# Protein levels in human monocyte-derived macrophages polarized to M1, M2a and M2c states (rows 1–175 of 350)

CD14+ monocytes from blood donors were differentiated in culture into macrophages and then pushed toward three textbook activation states. M1 cells were raised in GM-CSF and then stimulated with bacterial lipopolysaccharide plus interferon-gamma, a pro-inflammatory combination. M2a cells were raised in M-CSF and then exposed to IL-4 and IL-13, and M2c cells were raised in M-CSF and then exposed to the anti-inflammatory cytokine IL-10. Each donor contributed cells to every state, and whole-cell proteomes were compared.

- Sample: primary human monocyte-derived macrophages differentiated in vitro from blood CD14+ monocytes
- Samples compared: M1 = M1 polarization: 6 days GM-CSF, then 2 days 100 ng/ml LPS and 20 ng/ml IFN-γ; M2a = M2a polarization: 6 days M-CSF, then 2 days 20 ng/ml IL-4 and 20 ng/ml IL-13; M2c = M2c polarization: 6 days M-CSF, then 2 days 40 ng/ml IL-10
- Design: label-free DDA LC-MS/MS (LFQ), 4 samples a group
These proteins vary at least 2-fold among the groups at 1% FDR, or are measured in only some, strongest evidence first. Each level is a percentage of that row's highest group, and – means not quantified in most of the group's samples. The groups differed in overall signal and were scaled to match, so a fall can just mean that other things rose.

- CD14, Monocyte differentiation antigen CD14 [P08571]: M1 = <1, M2a = 31, M2c = 100
- NPL, N-acetylneuraminate lyase [Q9BXD5]: M1 = 2, M2a = 80, M2c = 100
- MX2, Interferon-induced GTP-binding protein Mx2 [P20592]: M1 = 100, M2a = 1, M2c = 5
- OAS3, 2'-5'-oligoadenylate synthase 3 [Q9Y6K5]: M1 = 100, M2a = <1, M2c = <1
- SLC27A3, Long-chain fatty acid transport protein 3 [Q5K4L6]: M1 = 100, M2a = 4, M2c = 1
- MX1, Interferon-induced GTP-binding protein Mx1 [P20591]: M1 = 100, M2a = <1, M2c = 2
- ISG15, Ubiquitin-like protein ISG15 [P05161]: M1 = 100, M2a = 3, M2c = 2
- CD40, Tumor necrosis factor receptor superfamily member 5 [P25942]: M1 = 100, M2a = 6, M2c = 2
- GBP1, Guanylate-binding protein 1 [P32455]: M1 = 100, M2a = 5, M2c = 6
- CRYBG1, Beta/gamma crystallin domain-containing protein 1 [Q9Y4K1]: M1 = 100, M2a = 3, M2c = 5
- GLUL, Glutamine synthetase [P15104]: M1 = 4, M2a = 16, M2c = 100
- APOL2, Apolipoprotein L2 [Q9BQE5]: M1 = 100, M2a = 4, M2c = 4
- TAP2, Antigen peptide transporter 2 [Q03519]: M1 = 100, M2a = 7, M2c = 6
- TAP1, Antigen peptide transporter 1 [Q03518]: M1 = 100, M2a = 10, M2c = 9
- HMOX1, Heme oxygenase 1 [P09601]: M1 = 6, M2a = 66, M2c = 100
- PML, Protein PML [P29590]: M1 = 100, M2a = 10, M2c = 13
- TGM2, Protein-glutamine gamma-glutamyltransferase 2 [P21980]: M1 = 28, M2a = 100, M2c = 5
- NFKB2, Nuclear factor NF-kappa-B p100 subunit [Q00653]: M1 = 100, M2a = 4, M2c = 5
- WARS1, Tryptophan--tRNA ligase, cytoplasmic [P23381]: M1 = 100, M2a = 15, M2c = 12
- PARP9, Protein mono-ADP-ribosyltransferase PARP9 [Q8IXQ6]: M1 = 100, M2a = 10, M2c = 45
- SOAT1, Sterol O-acyltransferase 1 [P35610]: M1 = 100, M2a = 23, M2c = 7
- RFTN1, Raftlin [Q14699]: M1 = 100, M2a = 22, M2c = 13
- PLAUR, Urokinase plasminogen activator surface receptor [Q03405]: M1 = 100, M2a = 14, M2c = 8
- NMES1, Normal mucosa of esophagus-specific gene 1 protein [Q9C002]: M1 = 100, M2a = 7, M2c = 7
- STX11, Syntaxin-11 [O75558]: M1 = 100, M2a = 10, M2c = 5
- MSR1, Macrophage scavenger receptor types I and II [P21757]: M1 = 13, M2a = 80, M2c = 100
- FCGRT, IgG receptor FcRn large subunit p51 [P55899]: M1 = 8, M2a = 100, M2c = 92
- FBP1, Fructose-1,6-bisphosphatase 1 [P09467]: M1 = 100, M2a = 15, M2c = 13
- ICAM1, Intercellular adhesion molecule 1 [P05362]: M1 = 100, M2a = 21, M2c = 16
- OAS2, 2'-5'-oligoadenylate synthase 2 [P29728]: M1 = 100, M2a = 13, M2c = 9
- TAPBP, Tapasin [O15533]: M1 = 100, M2a = 17, M2c = 15
- TNFAIP2, Tumor necrosis factor alpha-induced protein 2 [Q03169]: M1 = 100, M2a = 18, M2c = 19
- RCN1, Reticulocalbin-1 [Q15293]: M1 = 100, M2a = 7, M2c = 11
- PNPT1, Polyribonucleotide nucleotidyltransferase 1, mitochondrial [Q8TCS8]: M1 = 100, M2a = 21, M2c = 7
- LGMN, Legumain [Q99538]: M1 = 15, M2a = 77, M2c = 100
- F13A1, Coagulation factor XIII A chain [P00488]: M1 = 7, M2a = 78, M2c = 100
- CTSC, Dipeptidyl peptidase 1 [P53634]: M1 = 15, M2a = 100, M2c = 46
- HLA-C, HLA class I histocompatibility antigen, C alpha chain [P10321]: M1 = 100, M2a = 21, M2c = 20
- DAB2, Disabled homolog 2 [P98082]: M1 = 13, M2a = 79, M2c = 100
- ALDH1A1, Aldehyde dehydrogenase 1A1 [P00352]: M1 = 19, M2a = 99, M2c = 100
- CD48, CD48 antigen [P09326]: M1 = 100, M2a = 15, M2c = 17
- SLC15A3, Solute carrier family 15 member 3 [Q8IY34]: M1 = 100, M2a = 11, M2c = 9
- KMO, Kynurenine 3-monooxygenase [O15229]: M1 = 100, M2a = 10, M2c = 12
- PREX1, Phosphatidylinositol 3,4,5-trisphosphate-dependent Rac exchanger 1 protein [Q8TCU6]: M1 = 16, M2a = 75, M2c = 100
- NIBAN1, Protein Niban 1 [Q9BZQ8]: M1 = 100, M2a = 15, M2c = 30
- NLN, Neurolysin, mitochondrial [Q9BYT8]: M1 = 18, M2a = 94, M2c = 100
- SOD2, Superoxide dismutase [Mn], mitochondrial [P04179]: M1 = 100, M2a = 17, M2c = 29
- GNPDA1, Glucosamine-6-phosphate deaminase 1 [P46926]: M1 = 24, M2a = 88, M2c = 100
- PTPN1, Tyrosine-protein phosphatase non-receptor type 1 [P18031]: M1 = 100, M2a = 21, M2c = 39
- HLA-A, HLA class I histocompatibility antigen, A alpha chain [P04439]: M1 = 100, M2a = 19, M2c = 21
- CES1, Liver carboxylesterase 1 [P23141]: M1 = 100, M2a = 15, M2c = 18
- CD36, Platelet glycoprotein 4 [P16671]: M1 = 21, M2a = 94, M2c = 100
- G3BP2, Ras GTPase-activating protein-binding protein 2 [Q9UN86]: M1 = 100, M2a = 38, M2c = 14
- BLVRB, Flavin reductase (NADPH) [P30043]: M1 = 18, M2a = 100, M2c = 87
- HLA-DRB1, HLA class II histocompatibility antigen, DRB1 beta chain [P01911]: M1 = 100, M2a = 50, M2c = 24
- ITGAL, Integrin alpha-L [P20701]: M1 = 100, M2a = 16, M2c = 27
- SEMA4A, Semaphorin-4A [Q9H3S1]: M1 = 20, M2a = 100, M2c = 15
- ITGAV, Integrin alpha-V [P06756]: M1 = 25, M2a = 70, M2c = 100
- CD180, CD180 antigen [Q99467]: M1 = 29, M2a = 100, M2c = 90
- MYOF, Myoferlin [Q9NZM1]: M1 = 100, M2a = 24, M2c = 25
- HNMT, Histamine N-methyltransferase [P50135]: M1 = 21, M2a = 65, M2c = 100
- ACSL4, Long-chain-fatty-acid--CoA ligase 4 [O60488]: M1 = 100, M2a = 28, M2c = 35
- GBP2, Guanylate-binding protein 2 [P32456]: M1 = 100, M2a = 18, M2c = 35
- ACSL1, Long-chain-fatty-acid--CoA ligase 1 [P33121]: M1 = 100, M2a = 18, M2c = 37
- FTL, Ferritin light chain [P02792]: M1 = 23, M2a = 74, M2c = 100
- AP2A2, AP-2 complex subunit alpha-2 [O94973]: M1 = 30, M2a = 100, M2c = 81
- SIRPA, Tyrosine-protein phosphatase non-receptor type substrate 1 [P78324]: M1 = 100, M2a = 47, M2c = 31
- ANXA4, Annexin A4 [P09525]: M1 = 26, M2a = 100, M2c = 93
- HEXB, Beta-hexosaminidase subunit beta [P07686]: M1 = 15, M2a = 100, M2c = 91
- PYGL, Glycogen phosphorylase, liver form [P06737]: M1 = 27, M2a = 84, M2c = 100
- LRRC25, Leucine-rich repeat-containing protein 25 [Q8N386]: M1 = 29, M2a = 63, M2c = 100
- ALCAM, CD166 antigen [Q13740]: M1 = 100, M2a = 30, M2c = 20
- MAN2B1, Lysosomal alpha-mannosidase [O00754]: M1 = 20, M2a = 100, M2c = 62
- RTN1, Reticulon-1 [Q16799]: M1 = 100, M2a = 23, M2c = 23
- LGALS9, Galectin-9 [O00182]: M1 = 100, M2a = 34, M2c = 36
- STING1, Stimulator of interferon genes protein [Q86WV6]: M1 = 100, M2a = 24, M2c = 71
- CHP1, Calcineurin B homologous protein 1 [Q99653]: M1 = 100, M2a = 31, M2c = 16
- DHCR24, Delta(24)-sterol reductase [Q15392]: M1 = 100, M2a = 23, M2c = 28
- MRC1, Macrophage mannose receptor 1 [P22897]: M1 = 30, M2a = 100, M2c = 56
- UAP1L1, UDP-N-acetylhexosamine pyrophosphorylase-like protein 1 [Q3KQV9]: M1 = 28, M2a = 100, M2c = 96
- ALYREF, THO complex subunit 4 [Q86V81]: M1 = 100, M2a = 49, M2c = 22
- CKAP4, Cytoskeleton-associated protein 4 [Q07065]: M1 = 100, M2a = 31, M2c = 32
- FAH, Fumarylacetoacetase [P16930]: M1 = 24, M2a = 100, M2c = 79
- TOMM22, Mitochondrial import receptor subunit TOM22 homolog [Q9NS69]: M1 = 100, M2a = 53, M2c = 32
- EVL, Ena/VASP-like protein [Q9UI08]: M1 = 100, M2a = 51, M2c = 9
- HEXA, Beta-hexosaminidase subunit alpha [P06865]: M1 = 15, M2a = 100, M2c = 95
- LILRB4, Leukocyte immunoglobulin-like receptor subfamily B member 4 [Q8NHJ6]: M1 = 100, M2a = 27, M2c = 34
- LRP1, Prolow-density lipoprotein receptor-related protein 1 [Q07954]: M1 = 15, M2a = 70, M2c = 100
- RBMX, RNA-binding motif protein, X chromosome [P38159]: M1 = 100, M2a = 52, M2c = 21
- MPP1, 55 kDa erythrocyte membrane protein [Q00013]: M1 = 32, M2a = 100, M2c = 100
- ARHGAP4, Rho GTPase-activating protein 4 [P98171]: M1 = 19, M2a = 84, M2c = 100
- ZC3HAV1, Zinc finger CCCH-type antiviral protein 1 [Q7Z2W4]: M1 = 100, M2a = 33, M2c = 24
- FGR, Tyrosine-protein kinase Fgr [P09769]: M1 = 100, M2a = 43, M2c = 27
- RENBP, N-acylglucosamine 2-epimerase [P51606]: M1 = 25, M2a = 100, M2c = 89
- EBP, 3-beta-hydroxysteroid-Delta(8),Delta(7)-isomerase [Q15125]: M1 = 100, M2a = 28, M2c = 25
- NAGA, Alpha-N-acetylgalactosaminidase [P17050]: M1 = 26, M2a = 100, M2c = 90
- GK/GK3, Glycerol kinase [P32189]: M1 = 100, M2a = 33, M2c = 94
- SGPL1, Sphingosine-1-phosphate lyase 1 [O95470]: M1 = 24, M2a = 94, M2c = 100
- PPT1, Palmitoyl-protein thioesterase 1 [P50897]: M1 = 34, M2a = 100, M2c = 70
- GMPPB, Mannose-1-phosphate guanylyltransferase catalytic subunit beta [Q9Y5P6]: M1 = 35, M2a = 76, M2c = 100
- STOM, Stomatin [P27105]: M1 = 100, M2a = 24, M2c = 48
- NAMPT, Nicotinamide phosphoribosyltransferase [P43490]: M1 = 48, M2a = 28, M2c = 100
- S100A8, Protein S100-A8 [P05109]: M1 = 34, M2a = 67, M2c = 100
- NAPRT, Nicotinate phosphoribosyltransferase [Q6XQN6]: M1 = 21, M2a = 87, M2c = 100
- NCF1, Neutrophil cytosol factor 1 [P14598]: M1 = 100, M2a = 44, M2c = 34
- LSS, Lanosterol synthase [P48449]: M1 = 100, M2a = 27, M2c = 35
- APOBR, Apolipoprotein B receptor [Q0VD83]: M1 = 100, M2a = 46, M2c = 31
- GPD2, Glycerol-3-phosphate dehydrogenase, mitochondrial [P43304]: M1 = 100, M2a = 33, M2c = 30
- APBB1IP, Amyloid beta A4 precursor protein-binding family B member 1-interacting protein [Q7Z5R6]: M1 = 32, M2a = 100, M2c = 69
- TFRC, Transferrin receptor protein 1 [P02786]: M1 = 100, M2a = 25, M2c = 39
- RANBP2, E3 SUMO-protein ligase RanBP2 [P49792]: M1 = 100, M2a = 29, M2c = 36
- CTSB, Cathepsin B [P07858]: M1 = 30, M2a = 100, M2c = 95
- ADAR, Double-stranded RNA-specific adenosine deaminase [P55265]: M1 = 100, M2a = 47, M2c = 28
- TBC1D9B, TBC1 domain family member 9B [Q66K14]: M1 = 26, M2a = 71, M2c = 100
- LSP1, Lymphocyte-specific protein 1 [P33241]: M1 = 100, M2a = 37, M2c = 29
- IKBKB, Inhibitor of nuclear factor kappa-B kinase subunit beta [O14920]: M1 = 30, M2a = 70, M2c = 100
- TRAP1, Heat shock protein 75 kDa, mitochondrial [Q12931]: M1 = 100, M2a = 43, M2c = 31
- TMPO, Lamina-associated polypeptide 2, isoforms beta/gamma [P42167]: M1 = 100, M2a = 59, M2c = 23
- ARHGAP18, Rho GTPase-activating protein 18 [Q8N392]: M1 = 23, M2a = 65, M2c = 100
- ADGRE5, Adhesion G protein-coupled receptor E5 [P48960]: M1 = 100, M2a = 37, M2c = 32
- SNX8, Sorting nexin-8 [Q9Y5X2]: M1 = 37, M2a = 100, M2c = 71
- SNX6, Sorting nexin-6 [Q9UNH7]: M1 = 33, M2a = 98, M2c = 100
- ADH5, Alcohol dehydrogenase class-3 [P11766]: M1 = 28, M2a = 98, M2c = 100
- HLA-DRA, HLA class II histocompatibility antigen, DR alpha chain [P01903]: M1 = 100, M2a = 71, M2c = 31
- VPS29, Vacuolar protein sorting-associated protein 29 [Q9UBQ0]: M1 = 40, M2a = 72, M2c = 100
- HLA-DQB1, HLA class II histocompatibility antigen, DQ beta 1 chain [P01920]: M1 = 100, M2a = 56, M2c = 23
- HS1BP3, HCLS1-binding protein 3 [Q53T59]: M1 = 36, M2a = 100, M2c = 91
- GGA1, ADP-ribosylation factor-binding protein GGA1 [Q9UJY5]: M1 = 35, M2a = 97, M2c = 100
- NCF4, Neutrophil cytosol factor 4 [Q15080]: M1 = 30, M2a = 100, M2c = 89
- YWHAE, 14-3-3 protein epsilon [P62258]: M1 = 34, M2a = 66, M2c = 100
- SERPINH1, Serpin H1 [P50454]: M1 = 100, M2a = 42, M2c = 33
- MTDH, Protein LYRIC [Q86UE4]: M1 = 100, M2a = 46, M2c = 34
- CD44, CD44 antigen [P16070]: M1 = 100, M2a = 35, M2c = 39
- TOR1AIP2, Torsin-1A-interacting protein 2 [Q8NFQ8]: M1 = 100, M2a = 42, M2c = 35
- UTRN, Utrophin [P46939]: M1 = 100, M2a = 22, M2c = 32
- ATP1B1, Sodium/potassium-transporting ATPase subunit beta-1 [P05026]: M1 = 100, M2a = 26, M2c = 44
- CLIC4, Chloride intracellular channel protein 4 [Q9Y696]: M1 = 100, M2a = 33, M2c = 42
- ANPEP, Aminopeptidase N [P15144]: M1 = 48, M2a = 100, M2c = 35
- CYP27A1, Sterol 26-hydroxylase, mitochondrial [Q02318]: M1 = 100, M2a = 19, M2c = 39
- DECR1, 2,4-dienoyl-CoA reductase [(3E)-enoyl-CoA-producing], mitochondrial [Q16698]: M1 = 100, M2a = 43, M2c = 34
- ITGAM, Integrin alpha-M [P11215]: M1 = 100, M2a = 80, M2c = 42
- C5AR1, C5a anaphylatoxin chemotactic receptor 1 [P21730]: M1 = 20, M2a = 42, M2c = 100
- CPQ, Carboxypeptidase Q [Q9Y646]: M1 = 24, M2a = 82, M2c = 100
- CTSA, Lysosomal protective protein [P10619]: M1 = 27, M2a = 100, M2c = 99
- UNC93B1, Protein unc-93 homolog B1 [Q9H1C4]: M1 = 100, M2a = 37, M2c = 31
- CPVL, Probable serine carboxypeptidase CPVL [Q9H3G5]: M1 = 33, M2a = 95, M2c = 100
- DTX3L, E3 ubiquitin-protein ligase DTX3L [Q8TDB6]: M1 = 100, M2a = 23, M2c = 35
- CARS1, Cysteine--tRNA ligase, cytoplasmic [P49589]: M1 = 28, M2a = 52, M2c = 100
- AHCY, Adenosylhomocysteinase [P23526]: M1 = 33, M2a = 100, M2c = 64
- MYO1G, Unconventional myosin-Ig [B0I1T2]: M1 = 100, M2a = 43, M2c = 79
- HVCN1, Voltage-gated hydrogen channel 1 [Q96D96]: M1 = 100, M2a = 47, M2c = 34
- AIF1, Allograft inflammatory factor 1 [P55008]: M1 = 45, M2a = 100, M2c = 96
- PTGS1, Prostaglandin G/H synthase 1 [P23219]: M1 = 38, M2a = 100, M2c = 52
- ABHD16A, Phosphatidylserine lipase ABHD16A [O95870]: M1 = 100, M2a = 37, M2c = 50
- SQOR, Sulfide:quinone oxidoreductase, mitochondrial [Q9Y6N5]: M1 = 100, M2a = 39, M2c = 36
- CYP2S1, Cytochrome P450 2S1 [Q96SQ9]: M1 = 100, M2a = 37, M2c = 42
- BPNT1, 3'(2'),5'-bisphosphate nucleotidase 1 [O95861]: M1 = 25, M2a = 100, M2c = 67
- ESYT1, Extended synaptotagmin-1 [Q9BSJ8]: M1 = 100, M2a = 48, M2c = 40
- PTPRE, Receptor-type tyrosine-protein phosphatase epsilon [P23469]: M1 = 57, M2a = 100, M2c = 38
- CTSZ, Cathepsin Z [Q9UBR2]: M1 = 36, M2a = 93, M2c = 100
- HNRNPU, Heterogeneous nuclear ribonucleoprotein U [Q00839]: M1 = 100, M2a = 59, M2c = 37
- HEBP1, Heme-binding protein 1 [Q9NRV9]: M1 = 35, M2a = 100, M2c = 81
- LILRB2, Leukocyte immunoglobulin-like receptor subfamily B member 2 [Q8N423]: M1 = 37, M2a = 38, M2c = 100
- NCKAP1L, Nck-associated protein 1-like [P55160]: M1 = 38, M2a = 80, M2c = 100
- AHCYL1, S-adenosylhomocysteine hydrolase-like protein 1 [O43865]: M1 = 38, M2a = 100, M2c = 81
- CTSS, Cathepsin S [P25774]: M1 = 35, M2a = 100, M2c = 87
- FYB1, FYN-binding protein 1 [O15117]: M1 = 27, M2a = 33, M2c = 100
- GLIPR2, Golgi-associated plant pathogenesis-related protein 1 [Q9H4G4]: M1 = 100, M2a = 43, M2c = 54
- SERPINB6, Serpin B6 [P35237]: M1 = 40, M2a = 94, M2c = 100
- GOLGA2, Golgin subfamily A member 2 [Q08379]: M1 = 100, M2a = 29, M2c = 28
- TMT1A, Thiol S-methyltransferase TMT1A [Q9H8H3]: M1 = 40, M2a = 86, M2c = 100
- IL4I1, L-amino-acid oxidase [Q96RQ9]: M1 = 100, M2a = 41, M2c = 33
- HLA-DQA2, HLA class II histocompatibility antigen, DQ alpha 2 chain [P01906]: M1 = 100, M2a = 79, M2c = 32
- H6PD, GDH/6PGL endoplasmic bifunctional protein [O95479]: M1 = 100, M2a = 39, M2c = 42
- SRSF4, Serine/arginine-rich splicing factor 4 [Q08170]: M1 = 100, M2a = 56, M2c = 41

M1 macrophages carry a strong interferon and antigen-presentation signature (MX1, MX2, OAS3, ISG15, GBP1, TAP1, TAP2, tapasin), while the IL-4 target TGM2 peaks in M2a and the IL-10-inducible HMOX1 and CD14 peak in M2c. Because M1 cells were also differentiated with GM-CSF rather than M-CSF, differences between M1 and the two M2 states reflect both the differentiation cytokine and the polarizing stimulus.